## Proteins of pooled type 1 and type 2 fibres from human vastus lateralis before and after sprint interval training (placebo group)

Single fibres were isolated from thigh-muscle biopsies of young men, typed by western blot as slow-twitch type 1 or fast-twitch type 2, and pooled by type for each biopsy. Biopsies were taken before and after three weeks of sprint interval training, which consists of repeated all-out short efforts. These men received a placebo in place of antioxidant vitamins, so this set shows the training effect on its own alongside the baseline difference between fibre types.

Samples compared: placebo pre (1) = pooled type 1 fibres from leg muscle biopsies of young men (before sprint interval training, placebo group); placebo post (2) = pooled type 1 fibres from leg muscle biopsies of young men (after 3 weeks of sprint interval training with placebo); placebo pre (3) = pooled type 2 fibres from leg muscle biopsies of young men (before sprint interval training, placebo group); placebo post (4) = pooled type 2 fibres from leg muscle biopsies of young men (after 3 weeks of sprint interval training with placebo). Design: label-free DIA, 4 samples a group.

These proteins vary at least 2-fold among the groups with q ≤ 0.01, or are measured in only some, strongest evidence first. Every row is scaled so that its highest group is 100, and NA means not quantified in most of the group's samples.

symbol,accession,name,placebo pre (1),placebo post (2),placebo pre (3),placebo post (4)
TPM3,P06753,Tropomyosin alpha-3 chain,100,81,5,2
MYL6B,P14649,Myosin light chain 6B,100,73,5,3
TNNC1,P63316,"Troponin C, slow skeletal and cardiac muscles",100,82,2,1
MYL3,P08590,Myosin light chain 3,100,98,2,1
MYL5,Q02045,Myosin light chain 5,100,73,2,3
TNNT1,P13805,"Troponin T, slow skeletal muscle",98,100,4,2
MYL2,P10916,"Myosin regulatory light chain 2, ventricular/cardiac muscle isoform",100,88,3,3
ATP2A2,P16615,Sarcoplasmic/endoplasmic reticulum calcium ATPase 2,77,100,4,3
MYH7,P12883,Myosin-7,88,100,6,4
TNNI1,P19237,"Troponin I, slow skeletal muscle",83,100,2,3
MYH2,Q9UKX2,Myosin-2,3,2,100,86
TNNT3,P45378,"Troponin T, fast skeletal muscle",2,2,100,55
TNNI2,P48788,"Troponin I, fast skeletal muscle",3,3,100,69
TNNC2,P02585,"Troponin C, skeletal muscle",4,4,100,77
MYH4,Q9Y623,Myosin-4,2,2,100,56
DPT,Q07507,Dermatopontin,66,100,11,13
MYL11,Q96A32,Myosin regulatory light chain 11,7,5,100,69
LDHB,P07195,L-lactate dehydrogenase B chain,100,82,14,16
COX7A2,P14406,"Cytochrome c oxidase subunit 7A2, mitochondrial",76,100,11,21
CASQ2,O14958,Calsequestrin-2,94,100,29,20
MYH1,P12882,Myosin-1,4,5,100,72
MYBPC2,Q14324,"Myosin-binding protein C, fast-type",5,14,100,81
MYH13,Q9UKX3,Myosin-13,24,34,100,90
FTL,P02792,Ferritin light chain,28,100,27,82
ATP5MK,Q96IX5,"ATP synthase F(0) complex subunit k, mitochondrial",100,95,16,27
NDUFA4,O00483,Cytochrome c oxidase subunit NDUFA4,88,100,20,50
COX6C,P09669,Cytochrome c oxidase subunit 6C,90,100,31,52
COX7A1,P24310,"Cytochrome c oxidase subunit 7A1, mitochondrial",100,87,11,23
DPYSL3,Q14195,Dihydropyrimidinase-related protein 3,100,98,35,40
ATP5MG,O75964,"ATP synthase F(0) complex subunit g, mitochondrial",98,100,31,42
PDLIM7,Q9NR12,PDZ and LIM domain protein 7,31,34,100,96
ATP2A1,O14983,Sarcoplasmic/endoplasmic reticulum calcium ATPase 1,30,32,100,81
MYL1,P05976,"Myosin light chain 1/3, skeletal muscle isoform",36,28,100,90
LDHA,P00338,L-lactate dehydrogenase A chain,34,33,100,86
HSPB6,O14558,Heat shock protein beta-6,100,74,31,41
PHKA1,P46020,"Phosphorylase b kinase regulatory subunit alpha, skeletal muscle isoform",37,36,100,84
MDH1,P40925,"Malate dehydrogenase, cytoplasmic",100,79,44,42
DCXR,Q7Z4W1,L-xylulose reductase,96,100,36,44
ATP5ME,P56385,"ATP synthase F(0) complex subunit e, mitochondrial",76,100,31,42
PHKG1,Q16816,"Phosphorylase b kinase gamma catalytic chain, skeletal muscle/heart isoform",44,51,100,93
S100A13,Q99584,Protein S100-A13,26,51,37,100
PGM5,Q15124,Phosphoglucomutase-like protein 5,98,100,42,37
CYB5R1,Q9UHQ9,NADH-cytochrome b5 reductase 1,90,100,40,42
NT5C1A,Q9BXI3,Cytosolic 5'-nucleotidase 1A,54,37,100,68
MYH8,P13535,Myosin-8,64,32,69,100
ATP5PF,P18859,"ATP synthase peripheral stalk subunit F6, mitochondrial",100,88,26,32
AKT2,P31751,RAC-beta serine/threonine-protein kinase,38,77,60,100
ETFB,P38117,Electron transfer flavoprotein subunit beta,100,97,42,50
AK1,P00568,Adenylate kinase isoenzyme 1,42,40,100,88
ATP5F1C,P36542,"ATP synthase F(1) complex subunit gamma, mitochondrial",84,100,55,49
MYOM3,Q5VTT5,Myomesin-3,98,100,38,47
ECH1,Q13011,"Delta(3,5)-Delta(2,4)-dienoyl-CoA isomerase, mitochondrial",100,94,49,53
GPD2,P43304,"Glycerol-3-phosphate dehydrogenase, mitochondrial",45,42,100,80
UNC45B,Q8IWX7,Protein unc-45 homolog B,43,55,91,100
ARPP19,P56211,cAMP-regulated phosphoprotein 19,95,100,34,42
ALDH1A1,P00352,Aldehyde dehydrogenase 1A1,100,89,50,50
PGK1,P00558,Phosphoglycerate kinase 1,51,48,100,94
NAMPT,P43490,Nicotinamide phosphoribosyltransferase,46,70,68,100
FABP3,P05413,"Fatty acid-binding protein, heart",100,89,44,51
FBP2,O00757,"Fructose-1,6-bisphosphatase isozyme 2",46,44,77,100
COX5B,P10606,"Cytochrome c oxidase subunit 5B, mitochondrial",95,100,47,56
LYPLA2,O95372,Acyl-protein thioesterase 2,55,34,100,96
ALDH1L1,O75891,Cytosolic 10-formyltetrahydrofolate dehydrogenase,50,49,93,100
PHKB,Q93100,Phosphorylase b kinase regulatory subunit beta,48,50,93,100
IGLV3-21,P80748,Immunoglobulin lambda variable 3-21,51,75,41,100
RCSD1,Q6JBY9,CapZ-interacting protein,39,36,70,100
HADHB,P55084,"Trifunctional enzyme subunit beta, mitochondrial",98,100,49,53
GAPDH,P04406,Glyceraldehyde-3-phosphate dehydrogenase,50,49,100,84
SLC25A20,O43772,Mitochondrial carnitine/acylcarnitine carrier protein,99,100,61,48
MAP2K3,P46734,Dual specificity mitogen-activated protein kinase kinase 3,43,53,93,100
MUSTN1,Q8IVN3,Musculoskeletal embryonic nuclear protein 1,100,47,42,66
NDUFA2,O43678,NADH dehydrogenase [ubiquinone] 1 alpha subcomplex subunit 2,100,90,45,59
UQCRQ,O14949,Cytochrome b-c1 complex subunit 8,76,100,43,63
SYPL1,Q16563,Synaptophysin-like protein 1,97,100,46,55
ENO3,P13929,Beta-enolase,59,48,100,84
SGCB,Q16585,Beta-sarcoglycan,55,49,100,89
RPS11,P62280,Small ribosomal subunit protein uS17,85,100,46,73
MCU,Q8NE86,"Calcium uniporter protein, mitochondrial",94,100,49,48
NNT,Q13423,"NAD(P) transhydrogenase, mitochondrial",88,100,50,63
ACAT1,P24752,"Acetyl-CoA acetyltransferase, mitochondrial",100,86,49,51
JPH1,Q9HDC5,Junctophilin-1,52,48,98,100

The largest differences separate the fibre types rather than the time points. Slow isoforms of the contractile apparatus (MYH7, TNNT1, TNNI1, TNNC1, MYL3), the slow calcium pump ATP2A2 and LDHB are highest in type 1 pools, while fast isoforms (MYH2, MYH1, TNNT3, TNNI2, TNNC2, MYBPC2) are highest in type 2 pools. Respiratory-chain subunits such as COX7A1 and NDUFA4 lean toward type 1 fibres and glycolytic enzymes such as PGK1 and ENO3 toward type 2, consistent with their oxidative and glycolytic profiles.